**Fecal polar metabolites in germ-free, Altered Schaedler flora and specific-pathogen-free C57BL/6 mice**

Stool pellets were collected from adult male C57BL/6 mice kept germ-free, colonized with the Altered Schaedler flora (a defined community of eight bacterial strains), or housed under specific-pathogen-free conditions with a complex microbiota. Polar metabolites were measured by hydrophilic-interaction LC-MS in positive ion mode. Comparing these three states separates fecal metabolites that depend on gut microbes from those that come mainly from the host or the diet.

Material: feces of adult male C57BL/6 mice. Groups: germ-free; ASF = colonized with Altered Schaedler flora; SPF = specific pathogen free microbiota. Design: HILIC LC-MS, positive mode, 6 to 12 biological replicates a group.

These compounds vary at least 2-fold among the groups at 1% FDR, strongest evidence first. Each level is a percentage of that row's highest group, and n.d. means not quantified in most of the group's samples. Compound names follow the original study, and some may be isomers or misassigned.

1-Methylnicotinamide; germ-free = 100, ASF = 49, SPF = <1
N-Acetylhistamine; germ-free = <1, ASF = 51, SPF = 100
Imidazolepropionic acid; germ-free = <1, ASF = <1, SPF = 100
N2,N2-Dimethylguanosine; germ-free = 100, ASF = <1, SPF = <1
N-Methylproline; germ-free = <1, ASF = <1, SPF = 100
Guanosine; germ-free = 100, ASF = <1, SPF = 53
Nicotinic acid; germ-free = <1, ASF = 36, SPF = 100
Gamma-butyrobetaine; germ-free = 1, ASF = 1, SPF = 100
Citrulline; germ-free = <1, ASF = 1, SPF = 100
N-Acetylhistidine; germ-free = 3, ASF = 3, SPF = 100
Anthranilic acid; germ-free = 2, ASF = 14, SPF = 100
CAR 5:0; germ-free = 30, ASF = 100, SPF = 1
N-Acetylaspartic acid; germ-free = <1, ASF = 8, SPF = 100
Xanthosine; germ-free = 16, ASF = 3, SPF = 100
Ornithine; germ-free = 3, ASF = 7, SPF = 100
LPC 20:4; germ-free = 100, ASF = 45, SPF = <1
N-Acetylornithine; germ-free = 4, ASF = 8, SPF = 100
N1,N12-Diacetylspermine; germ-free = 3, ASF = 100, SPF = 16
Phosphocholine; germ-free = 1, ASF = 7, SPF = 100
PE 34:2; germ-free = 5, ASF = 100, SPF = 10
Biopterin; germ-free = 100, ASF = 79, SPF = 7
beta-Alanine; germ-free = 6, ASF = 19, SPF = 100
Pseudouridine; germ-free = 19, ASF = 9, SPF = 100
Adenosine; germ-free = 3, ASF = 12, SPF = 100
Urocanic acid; germ-free = 7, ASF = 9, SPF = 100
LPC 16:1; germ-free = 100, ASF = 44, SPF = 2
Methylimidazoleacetic acid; germ-free = 14, ASF = 8, SPF = 100
Xanthine; germ-free = 9, ASF = 7, SPF = 100
1-Methylguanosine; germ-free = 100, ASF = 10, SPF = 6
Pantothenic acid; germ-free = 7, ASF = 75, SPF = 100
LPC 20:5; germ-free = 100, ASF = 93, SPF = 4
CAR 18:2; germ-free = 54, ASF = 100, SPF = 4
Ala-Ala; germ-free = 9, ASF = 7, SPF = 100
Tyramine; germ-free = 11, ASF = 28, SPF = 100
Pyridoxine; germ-free = 8, ASF = 63, SPF = 100
Pro-Gly; germ-free = 92, ASF = 100, SPF = 10
Methionine; germ-free = 9, ASF = 26, SPF = 100
Glucosamine; germ-free = 100, ASF = 10, SPF = 12
CAR 3:0; germ-free = 59, ASF = 100, SPF = 10
Histamine; germ-free = 11, ASF = 24, SPF = 100
CAR 4:0; germ-free = 32, ASF = 100, SPF = 9
Asparagine; germ-free = 100, ASF = 71, SPF = 4
5-Methylcytosine; germ-free = 20, ASF = 100, SPF = 12
Alanine; germ-free = 10, ASF = 37, SPF = 100
2'-Deoxyadenosine; germ-free = 3, ASF = 8, SPF = 100
Sphingosine; germ-free = 11, ASF = 100, SPF = 18
N4-Acetylcytidine; germ-free = 57, ASF = 15, SPF = 100
Pyroglutamic acid; germ-free = 15, ASF = 100, SPF = 18
Biotin; germ-free = 14, ASF = 60, SPF = 100
Nicotinamide; germ-free = 100, ASF = 10, SPF = 13
LPC 18:0; germ-free = 100, ASF = 37, SPF = 6
Valine; germ-free = 13, ASF = 23, SPF = 100
Tryptamine; germ-free = 10, ASF = 26, SPF = 100
LPC 18:3; germ-free = 100, ASF = 86, SPF = 8
N-Acetylgalactosamine; germ-free = 14, ASF = 42, SPF = 100
5'-Methylthioadenosine; germ-free = 100, ASF = 3, SPF = 37
N-Methylserotonin; germ-free = 12, ASF = 35, SPF = 100
LPE 18:0; germ-free = 100, ASF = 27, SPF = 7
Ectoine; germ-free = 3, ASF = 5, SPF = 100
1-Methylhistamine; germ-free = 10, ASF = 26, SPF = 100
Choline; germ-free = 57, ASF = 100, SPF = 19
LPC 18:2; germ-free = 100, ASF = 89, SPF = 12
CAR 2:0; germ-free = 100, ASF = 45, SPF = 11
5-Hydroxytryptophan; germ-free = 100, ASF = 89, SPF = 18
Cadaverine; germ-free = 33, ASF = 100, SPF = 18
CAR 4:0;OH; germ-free = 23, ASF = 100, SPF = 11
LPC 16:0; germ-free = 100, ASF = 71, SPF = 13
CAR 16:0;OH; germ-free = 56, ASF = 100, SPF = 4
Glycocholic acid; germ-free = 100, ASF = 93, SPF = 8
3-Methylhistidine; germ-free = 9, ASF = 36, SPF = 100
CAR 18:1;OH; germ-free = 86, ASF = 100, SPF = 15
Tyrosine; germ-free = 18, ASF = 33, SPF = 100
Leu-Gly; germ-free = 20, ASF = 17, SPF = 100
Phenylalanine; germ-free = 18, ASF = 36, SPF = 100
Serotonin; germ-free = 21, ASF = 44, SPF = 100
N-Acetylglutamine; germ-free = 16, ASF = 100, SPF = 86
1-Methylguanine; germ-free = 17, ASF = 100, SPF = 55
4-Acetamidobutanoic acid; germ-free = 24, ASF = 100, SPF = 95
Lysine; germ-free = 19, ASF = 36, SPF = 100
LPC 18:1; germ-free = 100, ASF = 95, SPF = 16
LPC O-16:1; germ-free = 100, ASF = 47, SPF = 6
Isoleucine; germ-free = 17, ASF = 36, SPF = 100
LPE 20:0; germ-free = 100, ASF = 57, SPF = 9
Proline; germ-free = 13, ASF = 100, SPF = 31
5-Methylcytidine; germ-free = 100, ASF = 21, SPF = 27
Leucine; germ-free = 19, ASF = 43, SPF = 100
N-Acetylalanine; germ-free = 38, ASF = 100, SPF = 25
DMGV; germ-free = 58, ASF = 100, SPF = 19
CAR 7:0; germ-free = 21, ASF = 72, SPF = 100
CAR 16:0; germ-free = 95, ASF = 100, SPF = 21
Creatine; germ-free = 100, ASF = 77, SPF = 23
Atenolol; germ-free = 18, ASF = 17, SPF = 100
Taurine; germ-free = 10, ASF = 17, SPF = 100
4-Pyridoxic acid; germ-free = 29, ASF = 54, SPF = 100
Pyridoxamine; germ-free = 18, ASF = 34, SPF = 100
Anserine; germ-free = 16, ASF = 14, SPF = 100
Guanidinosuccinic acid; germ-free = 21, ASF = 65, SPF = 100
Glutamic acid; germ-free = 31, ASF = 43, SPF = 100
Cytosine; germ-free = 100, ASF = 24, SPF = 48
Nor-psi-tropine; germ-free = 22, ASF = 100, SPF = 71
4-Guanidinobutanoic acid; germ-free = 57, ASF = 100, SPF = 13
Cytidine; germ-free = 100, ASF = 26, SPF = 50
N-Acetylleucine; germ-free = 30, ASF = 60, SPF = 100
Arginine; germ-free = 38, ASF = 100, SPF = 7
Phytosphingosine; germ-free = 95, ASF = 100, SPF = 31
Glu-Lys; germ-free = 56, ASF = 100, SPF = 28
N-alpha-Acetylarginine; germ-free = 100, ASF = 64, SPF = 26
N-Acetylputrescine; germ-free = 14, ASF = 100, SPF = 39
Pipecolic acid; germ-free = 35, ASF = 48, SPF = 100
ADMA; germ-free = 50, ASF = 100, SPF = 34
N1-Methyl-2-pyridone-5-carboxamide; germ-free = 100, ASF = 100, SPF = 23
LPE 18:2; germ-free = 100, ASF = 66, SPF = 21
Glycine; germ-free = 24, ASF = 66, SPF = 100
Glycerophosphocholine; germ-free = 19, ASF = 100, SPF = 24
Bilirubin; germ-free = 22, ASF = 16, SPF = 100
N6-Acetyllysine; germ-free = 37, ASF = 43, SPF = 100
Carnitine; germ-free = 99, ASF = 100, SPF = 41
GABA; germ-free = 28, ASF = 74, SPF = 100
Threonine; germ-free = 100, ASF = 34, SPF = 71
Methionine sulfoxide; germ-free = 42, ASF = 32, SPF = 100
beta-Guanidinopropionic acid; germ-free = 25, ASF = 34, SPF = 100
Hydroxyproline; germ-free = 50, ASF = 37, SPF = 100
Histidine; germ-free = 38, ASF = 40, SPF = 100
PE P-36:4 or PE O-36:5; germ-free = 100, ASF = 24, SPF = 20
Sphinganine; germ-free = 40, ASF = 45, SPF = 100
Glutamine; germ-free = 100, ASF = 81, SPF = 20
Histidinol; germ-free = 100, ASF = 60, SPF = 23
LPC 20:1; germ-free = 100, ASF = 69, SPF = 28
Homoarginine; germ-free = 31, ASF = 100, SPF = 24
PE P-38:4 or PE O-38:5; germ-free = 100, ASF = 30, SPF = 16
LPE 16:0; germ-free = 80, ASF = 100, SPF = 34
Creatinine; germ-free = 100, ASF = 79, SPF = 22
PC 30:0; germ-free = 100, ASF = 35, SPF = 20
7-Methylguanine; germ-free = 84, ASF = 100, SPF = 35
N6,N6-Dimethyllysine; germ-free = 36, ASF = 88, SPF = 100
PE P-38:5 or PE O-38:6; germ-free = 100, ASF = 25, SPF = 19
PE 36:2; germ-free = 100, ASF = 32, SPF = 40
CAR 18:1; germ-free = 63, ASF = 100, SPF = 36
Linoleoyl ethanolamide; germ-free = 29, ASF = 100, SPF = 42
PC O-36:5 or PC P-36:4; germ-free = 100, ASF = 19, SPF = 20
LPE 18:1; germ-free = 100, ASF = 52, SPF = 32
N6,N6,N6-Trimethyllysine; germ-free = 49, ASF = 100, SPF = 47
Cer 18:1;O2/16:0; germ-free = 76, ASF = 47, SPF = 100
PE P-34:2 or PE O-34:3; germ-free = 67, ASF = 100, SPF = 34
PE P-36:2 or PE O-36:3; germ-free = 100, ASF = 46, SPF = 29
Carnosine; germ-free = 74, ASF = 43, SPF = 100

Known microbial products such as imidazolepropionic acid, gamma-butyrobetaine and N-methylproline are essentially not detected in germ-free feces and peak with the complex microbiota. In contrast, host-derived compounds such as modified nucleosides (N2,N2-dimethylguanosine, 1-methylguanosine), 1-methylnicotinamide and lysophosphatidylcholines are highest in germ-free feces, consistent with their breakdown by gut bacteria. The defined Altered Schaedler community often gives intermediate levels, as for N-acetylhistamine and nicotinic acid.